Urinary proteome of healthy adults and patients with chronic kidney disease stages 1, 3 and 5 [1-228 of 457]

Random midstream urine was collected from healthy adults and from patients with chronic kidney disease (CKD) classified by estimated glomerular filtration rate. Stage 1 means kidney damage with preserved filtration, stage 3 a moderate loss (roughly 30–59 ml/min/1.73 m²), and stage 5 kidney failure (below 15 ml/min/1.73 m²). Cell-free urine supernatant was concentrated on a 3 kDa filter, and an equal amount of protein from each sample was digested and measured by label-free LC-MS/MS.

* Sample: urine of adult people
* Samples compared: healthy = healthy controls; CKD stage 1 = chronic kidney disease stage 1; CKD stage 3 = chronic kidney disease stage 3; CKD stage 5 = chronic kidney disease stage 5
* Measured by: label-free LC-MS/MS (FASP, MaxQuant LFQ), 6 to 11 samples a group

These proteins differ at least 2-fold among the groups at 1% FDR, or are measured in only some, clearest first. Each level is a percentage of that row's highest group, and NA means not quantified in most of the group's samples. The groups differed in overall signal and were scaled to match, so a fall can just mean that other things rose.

| gene name | protein | healthy | CKD stage 1 | CKD stage 3 | CKD stage 5 |
| --- | --- | --- | --- | --- | --- |
| EGF | Pro-epidermal growth factor | 100 | 95 | 20 | <1 |
| CFD | Complement factor D | <1 | <1 | 2 | 100 |
| DNASE1 | Deoxyribonuclease-1 | 84 | 100 | 16 | <1 |
| SUSD2 | Sushi domain-containing protein 2 | 100 | 61 | 2 | <1 |
| IGFBP6 | Insulin-like growth factor-binding protein 6 | 1 | <1 | 5 | 100 |
| CEL | Bile salt-activated lipase | 100 | 63 | 21 | <1 |
| FGG | Fibrinogen gamma chain | <1 | 3 | 8 | 100 |
| CFH | Complement factor H | <1 | <1 | 4 | 100 |
| KLK1 | Kallikrein-1 | 100 | 83 | 18 | <1 |
| APOC3 | Apolipoprotein C-III | <1 | <1 | 7 | 100 |
| MELTF | Melanotransferrin | 100 | 38 | 2 | <1 |
| AXL | Tyrosine-protein kinase receptor UFO | 100 | 88 | 26 | 1 |
| LBP | Lipopolysaccharide-binding protein | <1 | 2 | 8 | 100 |
| IL18BP | Interleukin-18-binding protein | 100 | 72 | 32 | 1 |
| SH3BGRL | Adapter SH3BGRL | 1 | <1 | 6 | 100 |
| LYZ | Lysozyme C | 4 | 2 | 6 | 100 |
| F9 | Coagulation factor IX | <1 | 1 | 8 | 100 |
| FGB | Fibrinogen beta chain | <1 | <1 | 2 | 100 |
| ACP2 | Lysosomal acid phosphatase | 97 | 100 | 28 | 2 |
| CNTFR | Ciliary neurotrophic factor receptor subunit alpha | 100 | 76 | 34 | 3 |
| C9 | Complement component C9 | <1 | 2 | 8 | 100 |
| CSPG4 | Chondroitin sulfate proteoglycan 4 | 100 | 84 | 33 | 2 |
| C3 | Complement C3 | <1 | <1 | 9 | 100 |
| LTF | Lactotransferrin | 2 | <1 | 70 | 100 |
| APOA4 | Apolipoprotein A-IV | <1 | 2 | 8 | 100 |
| COL18A1 | Collagen alpha-1(XVIII) chain | 6 | 7 | 5 | 100 |
| PVR | Poliovirus receptor | 87 | 100 | 14 | 3 |
| IGKC |  | 2 | 42 | 66 | 100 |
| ICAM2 | Intercellular adhesion molecule 2 | 100 | 59 | 16 | 3 |
| DMKN | Dermokine | 1 | 4 | 67 | 100 |
| GAA | Lysosomal alpha-glucosidase | 100 | 92 | 35 | 5 |
| SERPINF1 | Pigment epithelium-derived factor | 2 | 2 | 7 | 100 |
| CADM1 | Cell adhesion molecule 1 | 100 | 39 | 7 | 2 |
| IGLV2-11 | Immunoglobulin lambda variable 2-11 | 2 | 13 | 55 | 100 |
| IST1 | IST1 homolog | 100 | 95 | 25 | 4 |
| FOLR1 | Folate receptor alpha | 100 | 58 | 21 | 3 |
| VMO1 | Vitelline membrane outer layer protein 1 homolog | 100 | 55 | 15 | 4 |
| CILP2 | Cartilage intermediate layer protein 2 | 100 | 78 | 11 | 3 |
| PRH1 | Salivary acidic proline-rich phosphoprotein 1/2 | 4 | 2 | 11 | 100 |
| C5 | Complement C5 | <1 | 1 | 3 | 100 |
| IGFBP4 | Insulin-like growth factor-binding protein 4 | 3 | 2 | 2 | 100 |
| RTN4RL2 | Reticulon-4 receptor-like 2 | 100 | 45 | 13 | 3 |
| GGT1/GGT3P/GGT2P | Glutathione hydrolase 1 proenzyme | 92 | 100 | 33 | 3 |
| FABP6 | Gastrotropin | <1 | <1 | 4 | 100 |
| AMY1A | Alpha-amylase 1 | 100 | 28 | 15 | 5 |
| NAGLU | Alpha-N-acetylglucosaminidase | 73 | 100 | 45 | 4 |
| F13B | Coagulation factor XIII B chain | 1 | NA | 3 | 100 |
| CFHR3 | Complement factor H-related protein 3 | 1 | 2 | 9 | 100 |
| HAVCR2 | Hepatitis A virus cellular receptor 2 | 100 | 48 | 19 | 3 |
| CPM | Carboxypeptidase M | 100 | 75 | 13 | 5 |
| CFB | Complement factor B | 2 | 3 | 15 | 100 |
| MT2A/MT1G | Metallothionein-2 | 2 | 26 | 38 | 100 |
| IGLV3-10 | Immunoglobulin lambda variable 3-10 | 3 | 42 | 64 | 100 |
| CA1 | Carbonic anhydrase 1 | 1 | 18 | 36 | 100 |
| FABP4 | Fatty acid-binding protein, adipocyte | <1 | <1 | 2 | 100 |
| PROS1 | Vitamin K-dependent protein S | 2 | 7 | 12 | 100 |
| SPINK5 | Serine protease inhibitor Kazal-type 5 | 5 | 3 | 7 | 100 |
| PLAU | Urokinase-type plasminogen activator | 90 | 100 | 13 | 3 |
| LRP2 | Low-density lipoprotein receptor-related protein 2 | 83 | 100 | 40 | 7 |
| QPCT | Glutaminyl-peptide cyclotransferase | 100 | 62 | 27 | 6 |
| CPB2 | Carboxypeptidase B2 | <1 | <1 | 5 | 100 |
| APOC2 | Apolipoprotein C-II | 2 | 4 | 10 | 100 |
| HRG | Histidine-rich glycoprotein | 1 | 2 | 10 | 100 |
| RBP4 | Retinol-binding protein 4 | 5 | 4 | 10 | 100 |
| CUBN | Cubilin | 86 | 100 | 35 | 6 |
| C8G | Complement component C8 gamma chain | 1 | 1 | 7 | 100 |
| MFAP5 | Microfibrillar-associated protein 5 | 1 | NA | 21 | 100 |
| FCGR3B | Low affinity immunoglobulin gamma Fc region receptor III-B | 100 | 62 | 16 | 4 |
| OSCAR | Osteoclast associated Ig-like receptor | 89 | 100 | 21 | 5 |
| ACY1 | Aminoacylase-1 | 73 | 100 | 20 | 3 |
| PRG4 | Proteoglycan 4 | 5 | 3 | 10 | 100 |
| IGFBP1 | Insulin-like growth factor-binding protein 1 | 2 | 3 | 58 | 100 |
| ZNF587B/ZNF552/ZNF814 | Zinc finger protein 587B | <1 | 24 | 100 | 67 |
| SERPINC1 | Antithrombin-III | 3 | 10 | 32 | 100 |
| ICOSLG | ICOS ligand | 100 | 59 | 39 | 8 |
| GALNS | N-acetylgalactosamine-6-sulfatase | 34 | 100 | 41 | 6 |
| ITIH3 | Inter-alpha-trypsin inhibitor heavy chain H3 | NA | <1 | 4 | 100 |
| MUC1 | Mucin-1 | 100 | 100 | 21 | 8 |
| ARSA | Arylsulfatase A | 98 | 100 | 53 | 6 |
| ROBO4 | Roundabout homolog 4 | 100 | 76 | 25 | 8 |
| AMY2B | Alpha-amylase 2B | 100 | 43 | 27 | 7 |
| SUMO3/SUMO4 | Small ubiquitin-related modifier 3 | 9 | 7 | 16 | 100 |
| IGLV3-19 | Immunoglobulin lambda variable 3-19 | 6 | 8 | 48 | 100 |
| NUTF2 | Nuclear transport factor 2 | 100 | 75 | 32 | 5 |
| IGLV1-51 | Immunoglobulin lambda variable 1-51 | 5 | 22 | 48 | 100 |
| APOA2 | Apolipoprotein A-II | 2 | 6 | 26 | 100 |
| APOA1 | Apolipoprotein A-I | 2 | 8 | 42 | 100 |
| HPX | Hemopexin | 4 | 7 | 29 | 100 |
| CADM4 | Cell adhesion molecule 4 | 84 | 100 | 51 | 6 |
| FETUB | Fetuin-B | 4 | 7 | 22 | 100 |
| C8A | Complement component C8 alpha chain | <1 | 6 | 4 | 100 |
| CFHR2 | Complement factor H-related protein 2 | 6 | 7 | 24 | 100 |
| KLKB1 | Plasma kallikrein | <1 | 5 | 4 | 100 |
| EML5 | Echinoderm microtubule-associated protein-like 5 | <1 | 77 | 100 | 93 |
| IGLL5 |  | 8 | 24 | 68 | 100 |
| APOB | Apolipoprotein B-100 | 2 | 3 | 3 | 100 |
| GUCA2B | Guanylate cyclase activator 2B | 2 | 3 | 30 | 100 |
| TGOLN2 | Trans-Golgi network integral membrane protein 2 | 5 | 77 | 56 | 100 |
| PDCD6IP | Programmed cell death 6-interacting protein | 100 | 73 | 16 | 4 |
| MYH7 | Myosin-7 | NA | 3 | NA | 100 |
| TMSB4X | Thymosin beta-4 | 5 | 3 | 22 | 100 |
| PARP1 | Poly [ADP-ribose] polymerase 1 | 1 | 7 | 11 | 100 |
| PROCR | Endothelial protein C receptor | 97 | 100 | 38 | 9 |
| GOLM1 | Golgi membrane protein 1 | 100 | 96 | 24 | 7 |
| HYAL1 | Hyaluronidase-1 | 100 | 68 | 14 | 6 |
| BTN2A1 | Butyrophilin subfamily 2 member A1 | 100 | 70 | 31 | 9 |
| CD7 | T-cell antigen CD7 | 4 | 100 | 35 | 30 |
| COL6A1 | Collagen alpha-1(VI) chain | 90 | 100 | 25 | 10 |
| PEBP4 | Phosphatidylethanolamine-binding protein 4 | 3 | 10 | 9 | 100 |
| PRCP | Lysosomal Pro-X carboxypeptidase | 100 | 73 | 53 | 6 |
| MAN2B2 | Epididymis-specific alpha-mannosidase | 83 | 100 | 34 | 7 |
| PDZK1/PDZK1P1 | Na(+)/H(+) exchange regulatory cofactor NHE-RF3 | 2 | 18 | 59 | 100 |
| APCS | Serum amyloid P-component | NA | <1 | 9 | 100 |
| CHL1 | Neural cell adhesion molecule L1-like protein | 100 | 70 | 12 | 6 |
| HBD | Hemoglobin subunit delta | <1 | 21 | 6 | 100 |
| SERPIND1 | Heparin cofactor 2 | 6 | 9 | 17 | 100 |
| MYOC | Myocilin | 3 | 3 | 14 | 100 |
| CLEC14A | C-type lectin domain family 14 member A | 100 | 99 | 19 | 6 |
| SELENOP | Selenoprotein P | 3 | NA | 7 | 100 |
| FGA | Fibrinogen alpha chain | 15 | 11 | 22 | 100 |
| CST3 | Cystatin-C | 12 | 17 | 10 | 100 |
| MGAM | Maltase-glucoamylase | 100 | 77 | 80 | 7 |
| ANXA11 | Annexin A11 | 100 | 67 | 10 | 5 |
| IGLC3/IGLC2 | Immunoglobulin lambda constant 3 | 9 | 21 | 63 | 100 |
| ANGPTL3 | Angiopoietin-related protein 3 | 5 | 3 | NA | 100 |
| VPS25 | Vacuolar protein-sorting-associated protein 25 | 6 | NA | NA | 100 |
| A2M | Alpha-2-macroglobulin | 1 | 15 | 49 | 100 |
| GPRC5C | G-protein coupled receptor family C group 5 member C | 100 | 52 | 34 | 8 |
| IGLV3-9 | Immunoglobulin lambda variable 3-9 | 5 | 20 | 43 | 100 |
| ITIH2 | Inter-alpha-trypsin inhibitor heavy chain H2 | 2 | 13 | 32 | 100 |
| UMOD | Uromodulin | 55 | 100 | 26 | 8 |
| DEFB1 | Beta-defensin 1 | 7 | 100 | 89 | 20 |
| PAK4 | Serine/threonine-protein kinase PAK 4 | 2 | NA | 100 | NA |
| ECM1 | Extracellular matrix protein 1 | 14 | 6 | 14 | 100 |
| PRSS8 | Prostasin | 66 | 100 | 26 | 7 |
| COL5A1 | Collagen alpha-1(V) chain | 2 | NA | NA | 100 |
| PROM1 | Prominin-1 | 100 | 67 | 14 | 4 |
| IGLL5/IGLC1 | Immunoglobulin lambda-like polypeptide 5 | 6 | 20 | 43 | 100 |
| MLEC | Malectin | 3 | 17 | NA | 100 |
| AGT | Angiotensinogen | 6 | 8 | 26 | 100 |
| GC | Vitamin D-binding protein | 3 | 7 | 29 | 100 |
| C4A | Complement C4-A | 6 | 10 | 17 | 100 |
| IL6ST | Interleukin-6 receptor subunit beta | 100 | 69 | 41 | 6 |
| CD320 | CD320 antigen | 100 | 51 | 31 | 6 |
| MKI67 | Proliferation marker protein Ki-67 | 2 | 50 | 100 | 72 |
| CD44 | CD44 antigen | 53 | 100 | 64 | 14 |
| NECTIN4 | Nectin-4 | 100 | 77 | 38 | 8 |
| TTR | Transthyretin | 7 | 13 | 34 | 100 |
| IGFBP5 | Insulin-like growth factor-binding protein 5 | 7 | 46 | 36 | 100 |
| SDCBP | Syntenin-1 | 100 | 87 | 44 | 13 |
| GUCA2A | Guanylin | 9 | 7 | 6 | 100 |
| SGSH | N-sulphoglucosamine sulphohydrolase | 89 | 100 | 51 | 7 |
| IGHV3-49 |  | 8 | 21 | 56 | 100 |
| PFN1 | Profilin-1 | 7 | 9 | 35 | 100 |
| PCDHGC3 | Protocadherin gamma-C3 | 100 | 81 | 22 | 11 |
| CST6 | Cystatin-M | 9 | 6 | 11 | 100 |
| IGHV4-39 | Immunoglobulin heavy variable 4-39 | 3 | 19 | 16 | 100 |
| IGHV4OR15-8 | Putative V-set and immunoglobulin domain-containing-like protein IGHV4OR15-8 | 6 | 18 | 25 | 100 |
| PLG | Plasminogen | 5 | 7 | 16 | 100 |
| CDH2 | Cadherin-2 | 100 | 74 | 8 | 5 |
| DPEP1 | Dipeptidase 1 | 72 | 100 | 25 | 7 |
| IGLV7-43 | Immunoglobulin lambda variable 7-43 | 6 | 27 | 58 | 100 |
| APOH | Beta-2-glycoprotein 1 | 8 | 12 | 21 | 100 |
| HP | Haptoglobin | 3 | 4 | 21 | 100 |
| LAMP2 | Lysosome-associated membrane glycoprotein 2 | 100 | 42 | 28 | 6 |
| B2M | Beta-2-microglobulin | 8 | 6 | 25 | 100 |
| IGHG1 |  | 4 | 15 | 29 | 100 |
| SLC15A2 | Solute carrier family 15 member 2 | 5 | 10 | 61 | 100 |
| FBP1 | Fructose-1,6-bisphosphatase 1 | 100 | 90 | 45 | 6 |
| BCAM | Basal cell adhesion molecule | 100 | 89 | 8 | 10 |
| RCN1 | Reticulocalbin-1 | 3 | 17 | 100 | 29 |
| IGHG3 | Immunoglobulin heavy constant gamma 3 | 4 | 7 | 31 | 100 |
| F10 | Coagulation factor X | 3 | 9 | 26 | 100 |
| MB | Myoglobin | NA | NA | 6 | 100 |
| TF | Serotransferrin | 3 | 41 | 67 | 100 |
| GPC3 | Glypican-3 | 100 | 20 | 5 | 2 |
| CPE | Carboxypeptidase E | 100 | 96 | 26 | 9 |
| CFHR1 | Complement factor H-related protein 1 | 11 | 9 | 19 | 100 |
| GSTA2 | Glutathione S-transferase A2 | 100 | 72 | 22 | 9 |
| ACAN | Aggrecan core protein | 95 | 100 | 17 | 6 |
| PTPRJ | Receptor-type tyrosine-protein phosphatase eta | 100 | 79 | 29 | 9 |
| PRAP1 | Proline-rich acidic protein 1 | 7 | 2 | 5 | 100 |
| NHLRC3 | NHL repeat-containing protein 3 | 54 | 100 | 68 | 16 |
| TIMP1 | Metalloproteinase inhibitor 1 | 6 | 23 | 51 | 100 |
| CDHR2 | Cadherin-related family member 2 | 100 | 100 | 45 | 9 |
| AMY2A | Pancreatic alpha-amylase | 100 | 59 | 30 | 12 |
| PDCD1LG2 | Programmed cell death 1 ligand 2 | 100 | 56 | 27 | 13 |
| LAIR1 | Leukocyte-associated immunoglobulin-like receptor 1 | 100 | 45 | 31 | 13 |
| LCN2 | Neutrophil gelatinase-associated lipocalin | 28 | 8 | 26 | 100 |
| CEACAM8 | Cell adhesion molecule CEACAM8 | 100 | 78 | 20 | 11 |
| SERPINA1 | Alpha-1-antitrypsin | 5 | 41 | 60 | 100 |
| CHI3L1 | Chitinase-3-like protein 1 | 3 | NA | NA | 100 |
| NBL1 | Neuroblastoma suppressor of tumorigenicity 1 | 29 | 7 | 22 | 100 |
| GLB1 | Beta-galactosidase | 97 | 100 | 66 | 13 |
| RNASE4 | Ribonuclease 4 | NA | 5 | NA | 100 |
| RNASE2 | Non-secretory ribonuclease | 42 | 100 | 32 | 13 |
| CD248 | Endosialin | 100 | 57 | 25 | 11 |
| OTOF | Otoferlin | 4 | 37 | 100 | 83 |
| F11R | Junctional adhesion molecule A | 9 | 36 | 20 | 100 |
| BASP1 | Brain acid soluble protein 1 | 14 | 24 | 56 | 100 |
| COTL1 | Coactosin-like protein | 15 | 18 | 41 | 100 |
| F7 | Coagulation factor VII | 5 | NA | NA | 100 |
| DAG1 | Dystroglycan 1 | 22 | 14 | 10 | 100 |
| PLBD2 | Putative phospholipase B-like 2 | 100 | 58 | 57 | 10 |
| ST13P4/ST13/ST13P5 | Putative protein FAM10A4 | 4 | 60 | 65 | 100 |
| LOX | Protein-lysine 6-oxidase | 16 | 7 | 15 | 100 |
| NRXN1 | Neurexin-1 | 100 | 70 | 37 | 13 |
| A0A087WSY8 |  | 14 | 31 | 45 | 100 |
| PRIM2 | DNA primase large subunit | 13 | 24 | 42 | 100 |
| CLEC4G | C-type lectin domain family 4 member G | 100 | 49 | 21 | 15 |
| HSPB6 | Heat shock protein beta-6 | 8 | 9 | NA | 100 |
| TNFRSF14 | Tumor necrosis factor receptor superfamily member 14 | 100 | 40 | 23 | 5 |
| ALB | Albumin | 5 | 44 | 62 | 100 |
| GSS | Glutathione synthetase | 3 | 12 | 100 | NA |
| CD9 | CD9 antigen | 100 | 90 | 21 | 9 |
| ORM1 | Alpha-1-acid glycoprotein 1 | 5 | 56 | 95 | 100 |
| SIRPB1 | Signal-regulatory protein beta-1 | 100 | 93 | 61 | 8 |
| MCAM | Cell surface glycoprotein MUC18 | 100 | 59 | 45 | 16 |
| CD84 | SLAM family member 5 | 100 | 93 | 23 | 8 |
| AFM | Afamin | 4 | 54 | 100 | 77 |
| TAGLN | Transgelin | 7 | 10 | NA | 100 |
| CDC5L | Cell division cycle 5-like protein | 13 | 39 | 93 | 100 |
| ABRACL | Costars family protein ABRACL | NA | 5 | 19 | 100 |
| VASN | Vasorin | 71 | 100 | 54 | 11 |
| ACVR1B | Activin receptor type-1B | 69 | 100 | 37 | 13 |
| SPP1 | Osteopontin | 85 | 100 | 57 | 12 |
| SCGB1A1 | Uteroglobin | 7 | 21 | 37 | 100 |
| ACP3 | Prostatic acid phosphatase | 96 | 100 | 26 | 3 |

Proteins made by the kidney itself, such as epidermal growth factor, kallikrein-1, SUSD2 and melanotransferrin, are highest in healthy and stage 1 urine and fall steeply by stage 5, which fits the loss of functioning tubular tissue. Plasma proteins including fibrinogen chains, complement C3, C9 and factor H, apolipoproteins C-III and A-IV and complement factor D instead peak in stage 5, reflecting leakage of blood proteins into the urine as the filtration barrier fails. Because equal total protein was analysed, this influx of plasma proteins can make kidney-derived proteins look relatively lower.